Soluble and insoluble proteins of wild-type and Hsf1/Msn2/Msn4-deficient Saccharomyces cerevisiae at 25, 37 and 42 °C (1 to 153 of 2153)

Budding yeast cells were kept at 25 °C or shifted to 37 °C or 42 °C for an hour. Lysates were then split by ultracentrifugation into a soluble fraction and an insoluble pellet, which holds membranes and aggregated proteins. The stress-deficient strain lacks the transcription factors Msn2 and Msn4, which drive a broad metabolic stress programme, and has the essential heat shock factor Hsf1 depleted, which drives chaperone genes. Wild-type cells were processed the same way for comparison.

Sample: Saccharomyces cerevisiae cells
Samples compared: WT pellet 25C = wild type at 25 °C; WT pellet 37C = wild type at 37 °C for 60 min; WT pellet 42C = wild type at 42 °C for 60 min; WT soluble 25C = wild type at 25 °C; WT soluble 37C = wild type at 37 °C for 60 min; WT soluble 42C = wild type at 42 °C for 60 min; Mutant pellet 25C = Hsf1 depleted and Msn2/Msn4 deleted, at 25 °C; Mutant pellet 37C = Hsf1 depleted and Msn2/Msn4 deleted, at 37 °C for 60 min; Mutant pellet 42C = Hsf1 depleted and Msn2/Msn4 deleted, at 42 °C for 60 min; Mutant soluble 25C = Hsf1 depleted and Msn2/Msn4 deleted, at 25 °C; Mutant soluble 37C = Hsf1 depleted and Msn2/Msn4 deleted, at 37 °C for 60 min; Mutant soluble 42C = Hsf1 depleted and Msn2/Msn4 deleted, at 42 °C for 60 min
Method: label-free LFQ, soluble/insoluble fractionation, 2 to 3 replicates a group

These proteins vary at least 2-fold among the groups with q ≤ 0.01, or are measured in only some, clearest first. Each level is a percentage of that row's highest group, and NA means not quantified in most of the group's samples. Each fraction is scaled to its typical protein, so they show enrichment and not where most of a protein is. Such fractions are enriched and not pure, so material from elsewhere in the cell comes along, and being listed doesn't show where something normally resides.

symbol	protein_name	WT pellet 25C	WT pellet 37C	WT pellet 42C	WT soluble 25C	WT soluble 37C	WT soluble 42C	Mutant pellet 25C	Mutant pellet 37C	Mutant pellet 42C	Mutant soluble 25C	Mutant soluble 37C	Mutant soluble 42C
GPH1	Glycogen phosphorylase	7	72	35	11	100	30	<1	<1	<1	<1	<1	<1
HSP26	Heat shock protein 26	<1	15	100	<1	16	19	<1	<1	<1	<1	<1	<1
ACB1	Acyl-CoA-binding protein	<1	<1	<1	25	49	46	<1	<1	NA	43	70	100
TOM40	Mitochondrial import receptor subunit TOM40	100	82	71	<1	<1	3	98	59	69	1	<1	<1
HMG1	3-hydroxy-3-methylglutaryl-coenzyme A reductase 1	100	40	74	<1	<1	<1	56	59	60	<1	<1	<1
RTC3	Restriction of telomere capping protein 3	NA	<1	<1	3	51	100	<1	NA	NA	<1	<1	<1
MIC60	MICOS complex subunit MIC60	98	65	28	<1	<1	<1	100	59	27	<1	<1	<1
PGM2	Phosphoglucomutase 2	<1	13	35	9	100	83	<1	<1	<1	1	<1	1
GSF2	Glucose-signaling factor 2	100	54	54	<1	NA	1	74	45	26	<1	<1	<1
PMT2	Dolichyl-phosphate-mannose--protein mannosyltransferase 2	60	100	74	<1	<1	NA	86	65	57	NA	NA	NA
SAC1	Phosphatidylinositol-3-phosphatase SAC1	80	75	53	<1	<1	1	100	56	60	<1	<1	<1
NDE1	External NADH-ubiquinone oxidoreductase 1, mitochondrial	86	59	78	3	1	5	100	51	66	2	<1	4
YET3	Endoplasmic reticulum transmembrane protein 3	53	100	74	<1	<1	3	59	35	32	<1	<1	<1
SPF1	Endoplasmic reticulum transmembrane helix translocase	83	76	67	<1	<1	1	100	60	66	<1	<1	<1
VTC4	Vacuolar transporter chaperone complex subunit 4	79	22	22	NA	NA	<1	100	29	29	NA	<1	<1
PHO88	SRP-independent targeting protein 3	100	51	49	<1	<1	<1	90	33	48	<1	<1	<1
HSP78	Heat shock protein 78, mitochondrial	2	22	57	10	62	100	1	<1	1	5	6	8
MIR1	Mitochondrial phosphate carrier protein	81	57	65	2	2	3	100	48	58	2	<1	3
FKS1	1,3-beta-glucan synthase component FKS1	100	62	38	1	<1	2	92	44	43	1	<1	1
ERP1	Protein ERP1	100	70	57	2	2	3	84	44	43	2	1	1
PMT4	Dolichyl-phosphate-mannose--protein mannosyltransferase 4	87	58	60	NA	<1	<1	100	54	58	<1	NA	<1
SSA4	Heat shock protein SSA4	<1	25	91	<1	31	100	<1	<1	<1	NA	<1	<1
ERG9	Squalene synthase ERG9	100	82	75	<1	<1	2	93	67	52	<1	<1	<1
DBP3	ATP-dependent RNA helicase DBP3	97	85	97	49	33	25	100	54	64	44	32	<1
MNN1	Alpha-1,3-mannosyltransferase MNN1	100	76	51	<1	<1	<1	94	39	62	<1	NA	<1
GRE3	NADPH-dependent aldose reductase GRE3	3	15	46	18	100	80	<1	8	6	13	23	17
POR1	Non-selective voltage-gated ion channel 1	82	100	86	2	3	4	79	57	48	2	3	2
PMT1	Dolichyl-phosphate-mannose--protein mannosyltransferase 1	97	77	61	NA	<1	<1	100	75	44	<1	NA	<1
HXK1	Hexokinase-1	6	16	25	19	100	86	1	<1	<1	5	5	7
VPH1	V-type proton ATPase subunit a, vacuolar isoform	100	81	73	2	3	5	86	59	55	2	1	2
ERG11	Lanosterol 14-alpha demethylase CYP51	100	88	66	2	1	3	87	55	59	2	<1	2
PDR5	Pleiotropic ABC efflux transporter of multiple drugs	67	69	41	NA	<1	NA	92	100	64	<1	<1	1
KRE2	Glycolipid 2-alpha-mannosyltransferase	69	94	41	2	7	3	100	46	61	1	<1	3
BDH1	(R,R)-butanediol dehydrogenase	1	9	27	12	65	100	<1	2	2	7	8	8
MAP1	Methionine aminopeptidase 1	56	100	72	26	24	5	62	54	57	23	16	<1
PNC1	Nicotinamidase	8	22	26	19	100	96	<1	7	2	5	11	7
YGL242C	Ankyrin repeat-containing protein YGL242C	<1	NA	<1	33	61	59	<1	<1	<1	54	100	81
ALD3	Aldehyde dehydrogenase [NAD(P)+] 2	NA	18	100	<1	49	31	NA	<1	<1	<1	<1	<1
CBR1	NADH-cytochrome b5 reductase 1	91	72	75	<1	<1	1	100	61	47	<1	NA	<1
PMA1/PMA2	Plasma membrane ATPase 1	87	70	65	3	3	4	100	65	58	3	3	4
FRE1	Ferric/cupric reductase transmembrane component 1	52	19	22	<1	<1	<1	100	21	28	<1	<1	<1
PET9	ADP,ATP carrier protein 2	86	84	67	2	2	4	100	57	63	2	<1	2
CTR1	Copper transport protein CTR1	61	45	67	NA	NA	<1	100	29	51	NA	NA	NA
HSP31	Glutathione-independent glyoxalase HSP31	<1	2	4	17	55	100	<1	<1	<1	13	11	19
SNQ2	Protein SNQ2	100	67	56	2	<1	2	93	56	64	1	<1	1
YNR034W-A	Uncharacterized protein YNR034W-A	<1	<1	<1	5	68	100	NA	NA	NA	NA	NA	NA
ATP17	ATP synthase subunit f, mitochondrial	70	61	23	<1	<1	<1	100	9	12	<1	<1	<1
CYT1	Cytochrome c1, heme protein, mitochondrial	92	69	58	2	<1	3	100	42	43	2	2	1
TPM2	Tropomyosin-2	<1	<1	NA	34	54	62	NA	NA	NA	46	84	100
NEW1	[NU+] prion formation protein 1	69	48	77	28	20	17	72	46	100	27	17	<1
GLK1	Glucokinase-1	4	17	18	20	100	62	<1	7	1	5	15	7
IFA38	Very-long-chain 3-oxoacyl-CoA reductase	90	80	27	NA	NA	<1	100	30	34	<1	NA	NA
SEC63	Protein translocation protein SEC63	73	69	51	1	<1	<1	100	59	51	<1	1	<1
OAC1	Mitochondrial oxaloacetate transport protein	70	35	45	<1	NA	<1	100	31	41	<1	NA	<1
SSS1	Protein transport protein SSS1	99	72	50	2	2	3	100	62	43	1	1	1
YOR1	Oligomycin resistance ATP-dependent permease YOR1	100	78	26	<1	<1	<1	89	30	23	<1	<1	NA
EMP24	Endosomal protein P24B	100	71	54	NA	<1	NA	96	59	40	NA	NA	NA
YLL056C	Uncharacterized protein YLL056C	4	<1	6	49	51	58	11	10	7	98	100	94
ELO3	Fatty acid elongase 3	100	70	57	1	<1	1	88	38	63	<1	NA	NA
MSC1	Meiotic sister chromatid recombination protein 1	2	100	42	NA	4	4	NA	<1	NA	NA	NA	NA
GRE2	NADPH-dependent methylglyoxal reductase GRE2	4	<1	<1	37	62	68	<1	4	7	68	100	69
MRH1	Protein MRH1	89	88	90	2	2	4	100	70	44	2	2	2
KTR1	Alpha-1,2 mannosyltransferase KTR1	75	67	54	3	<1	2	100	86	55	3	<1	<1
CYB5	Cytochrome b5	95	41	78	NA	1	5	100	68	62	1	1	1
PDR12	ATP-dependent permease PDR12	68	52	36	1	<1	1	100	55	47	1	1	<1
LCB1	Serine palmitoyltransferase 1	100	78	62	<1	<1	1	83	49	32	<1	NA	NA
EMP70	Transmembrane 9 superfamily member 1	78	72	53	<1	<1	2	100	54	41	1	NA	1
RIB3	3,4-dihydroxy-2-butanone 4-phosphate synthase	<1	NA	<1	24	56	73	<1	1	2	58	72	100
YBT1	ATP-dependent bile acid permease	88	64	98	<1	<1	<1	100	53	64	<1	<1	<1
RTN1	Reticulon-like protein 1	100	93	67	5	4	6	94	65	63	5	5	6
GSY2	Glycogen [starch] synthase isoform 2	17	100	34	8	20	18	<1	<1	NA	NA	<1	NA
BMS1	Ribosome biogenesis protein BMS1	100	81	68	50	29	15	78	60	54	34	24	<1
TIM50	Mitochondrial import inner membrane translocase subunit TIM50	66	69	76	2	<1	3	100	50	67	1	<1	NA
STE24	CAAX prenyl protease 1	90	94	70	NA	1	<1	100	51	35	NA	NA	<1
NPY1	NAD-capped RNA hydrolase NPY1	2	<1	2	54	25	35	<1	3	4	82	57	100
NDI1	Rotenone-insensitive NADH-ubiquinone oxidoreductase, mitochondrial	97	70	87	4	1	9	100	100	62	3	3	3
OLA1	Obg-like ATPase 1	30	27	100	75	83	28	27	34	90	78	61	3
ATP20	ATP synthase subunit g, mitochondrial	96	81	35	1	<1	3	100	61	67	2	NA	NA
YRO2	Protein YRO2	33	100	46	1	2	2	24	29	17	NA	1	1
FAA4	Long-chain-fatty-acid--CoA ligase 4	86	68	85	22	23	6	76	100	87	21	1	1
AIM17	Probable oxidoreductase AIM17	6	40	78	13	100	62	NA	<1	1	2	3	1
HSP104	Heat shock protein 104	4	22	66	7	42	100	3	2	4	5	6	6
TUM1	Thiosulfate sulfurtransferase TUM1	8	2	16	100	78	81	5	12	26	81	88	60
PGA3	Plasma membrane-associated coenzyme Q6 reductase PGA3	86	56	90	<1	2	1	100	40	18	<1	<1	NA
VTC2	Vacuolar transporter chaperone complex subunit 2	59	44	62	2	<1	<1	100	66	37	<1	NA	<1
GCV3	Glycine cleavage system H protein, mitochondrial	4	6	7	51	79	55	4	5	8	71	100	78
HSP42	Heat shock protein 42	4	74	91	5	92	100	<1	4	<1	1	NA	NA
YLR257W	Uncharacterized protein YLR257W	5	5	3	57	100	100	4	4	1	40	68	59
NOG2	Nucleolar GTP-binding protein 2	95	42	100	35	17	8	84	58	60	24	4	<1
TPM1	Tropomyosin-1	2	<1	NA	53	79	60	<1	3	NA	53	100	91
COX2	Cytochrome c oxidase subunit 2	73	68	69	2	2	4	100	56	64	3	2	3
DBP2	ATP-dependent RNA helicase DBP2	80	57	100	40	29	14	67	43	59	24	15	<1
YMR074C	Uncharacterized protein YMR074C	1	<1	1	40	56	59	1	1	NA	49	58	100
MNN5	Alpha-1,2-mannosyltransferase MNN5	87	100	58	3	5	4	98	62	45	1	2	2
ADK1	Adenylate kinase	9	5	4	71	67	73	7	6	6	79	100	93
ERG2	C-8 sterol isomerase ERG2	100	52	68	<1	<1	<1	83	47	50	NA	NA	<1
WBP1	Dolichyl-diphosphooligosaccharide--protein glycosyltransferase subunit WBP1	100	83	71	4	2	3	87	59	60	2	2	3
NCP1	NADPH--cytochrome P450 reductase	84	66	53	3	<1	5	100	54	60	3	2	<1
EMP47	Protein EMP47	70	69	37	1	3	2	100	26	20	2	3	3
APD1	Actin patches distal protein 1	5	2	4	66	89	93	5	3	1	82	77	100
TOM20	Mitochondrial import receptor subunit TOM20	89	83	82	4	4	5	100	66	69	5	3	3
ERG25	C-4 methylsterol oxidase ERG25	89	85	68	2	2	3	100	72	55	<1	NA	NA
ERG1	Squalene epoxidase ERG1	100	79	74	7	5	9	95	77	79	5	6	7
HXT3	Low-affinity glucose transporter HXT3	100	68	58	2	<1	2	94	50	58	2	2	2
SCS2	Vesicle-associated membrane protein-associated protein SCS2	90	84	85	5	5	6	100	64	60	5	5	6
MET22	3'(2'),5'-bisphosphate nucleotidase	7	2	2	66	56	63	4	12	10	65	79	100
TY1B-PR1	Transposon Ty1-PR1 Gag-Pol polyprotein	54	87	38	8	9	5	81	100	46	9	7	5
TDH1	Glyceraldehyde-3-phosphate dehydrogenase 1	7	19	20	19	100	71	2	5	5	6	18	11
QCR7	Cytochrome b-c1 complex subunit 7, mitochondrial	83	85	100	4	4	8	95	53	71	5	3	9
ERP2	Protein ERP2	100	72	33	NA	<1	<1	75	84	41	NA	<1	NA
FES1	Hsp70 nucleotide exchange factor FES1	1	6	16	22	45	100	1	2	3	24	19	21
HMF1	Protein HMF1	5	3	7	52	60	46	5	7	8	63	57	100
EHT1	Medium-chain fatty acid ethyl ester synthase/esterase 2	100	95	72	7	7	10	86	73	55	6	5	6
NTH1	Cytosolic neutral trehalase	6	37	100	13	60	24	<1	13	7	4	2	NA
SHE10	Outer spore wall assembly protein SHE10	99	90	56	3	<1	7	100	77	53	6	10	3
GRX1	Glutaredoxin-1	2	5	3	25	100	52	<1	2	2	24	28	34
YET1	Endoplasmic reticulum transmembrane protein 1	53	100	72	1	<1	2	51	30	25	<1	<1	<1
MNN2	Alpha-1,2-mannosyltransferase MNN2	98	75	50	<1	2	<1	100	52	39	1	<1	1
GUK1	Guanylate kinase	8	3	5	66	68	67	7	5	11	75	82	100
YGP1	Protein YGP1	9	16	20	28	100	47	2	4	4	9	9	7
DSK2	Ubiquitin domain-containing protein DSK2	3	3	4	51	61	67	4	8	5	51	76	100
LEM3	Phospholipid-transporting ATPase accessory subunit LEM3	83	88	44	NA	NA	NA	100	59	46	<1	NA	NA
TPS1	Alpha,alpha-trehalose-phosphate synthase [UDP-forming] 56 kDa subunit	10	28	32	25	96	100	3	9	5	9	19	14
DUT1	Deoxyuridine 5'-triphosphate nucleotidohydrolase	7	1	8	79	49	100	6	6	9	75	72	90
PEP1	Vacuolar protein sorting/targeting protein VPS10	58	100	33	<1	1	NA	98	62	35	<1	NA	NA
TCB1	Tricalbin-1	91	100	55	2	<1	NA	84	50	30	NA	NA	<1
RDL2	Thiosulfate sulfurtransferase RDL2, mitochondrial	2	NA	NA	62	70	73	3	3	NA	100	98	91
NTF2	Nuclear transport factor 2	4	2	3	59	65	80	3	2	3	89	81	100
TSR4	20S rRNA accumulation protein 4	5	3	72	100	57	2	3	36	65	83	6	NA
PPX1	Polyphosphatase	14	<1	4	100	93	84	4	7	10	70	64	91
CPR3	Peptidyl-prolyl cis-trans isomerase C, mitochondrial	7	4	4	52	62	68	5	7	7	71	78	100
RTN2	Reticulon-like protein 2	2	100	86	1	6	8	<1	1	NA	8	10	12
PMI40	Mannose-6-phosphate isomerase	8	5	6	44	46	56	9	18	10	47	100	76
ERG27	3-keto-steroid reductase ERG27	92	73	72	9	5	10	100	72	70	7	7	9
DED1	ATP-dependent RNA helicase DED1	60	55	75	28	25	20	54	51	100	29	23	4
ERG6	Sterol 24-C-methyltransferase ERG6	89	68	65	7	8	10	100	78	71	7	8	12
SFM1	Protein arginine N-methyltransferase SFM1	6	<1	6	91	85	98	7	8	10	90	86	100
GRX5	Monothiol glutaredoxin-5, mitochondrial	3	4	9	75	55	28	1	7	16	100	69	47
COX5A	Cytochrome c oxidase subunit 5A, mitochondrial	69	20	38	<1	<1	NA	100	32	31	<1	NA	2
ERO1	Endoplasmic oxidoreductin-1	49	89	100	NA	1	7	42	56	34	NA	6	<1
DPM1	Dolichol-phosphate mannosyltransferase	98	86	73	5	3	6	100	92	67	4	3	4
SLC1	1-acyl-sn-glycerol-3-phosphate acyltransferase	84	87	100	NA	<1	2	88	67	57	1	<1	NA
HSP10	10 kDa heat shock protein, mitochondrial	5	10	6	49	100	90	5	5	3	67	73	81
HSP12	12 kDa heat shock protein	NA	3	2	1	74	100	NA	NA	NA	<1	<1	<1
SEY1	Protein SEY1	100	52	49	1	<1	2	69	42	23	1	NA	2
YME1	Mitochondrial inner membrane i-AAA protease supercomplex subunit YME1	86	83	65	5	3	5	100	52	49	4	5	7
TCB2	Tricalbin-2	100	66	68	1	<1	1	69	52	46	NA	NA	NA
YIF1	Protein transport protein YIF1	86	75	68	1	<1	NA	100	53	19	NA	NA	2
PFY1	Profilin	3	3	3	37	72	55	4	4	5	56	54	100
GNA1	Glucosamine 6-phosphate N-acetyltransferase	2	2	2	85	93	100	2	4	2	97	93	87
YMR090W	UPF0659 protein YMR090W	<1	<1	1	19	96	100	NA	NA	NA	NA	6	<1
TDH2	Glyceraldehyde-3-phosphate dehydrogenase 2	3	6	6	22	64	54	4	10	14	32	100	58
MRP8	Uncharacterized protein MRP8	7	10	29	50	100	73	3	18	35	43	60	45

Membrane proteins such as TOM40, MIC60, the PMT mannosyltransferases, ERG9, FKS1 and VPH1 are almost confined to the pellet samples, which fits membranes sedimenting with the insoluble material. In wild-type cells the chaperones HSP26, SSA4 and HSP78 rise with temperature, and the Msn2/4-regulated enzymes GPH1, PGM2, HXK1 and GRE3 accumulate in the soluble fraction. In the mutant these proteins stay low under heat.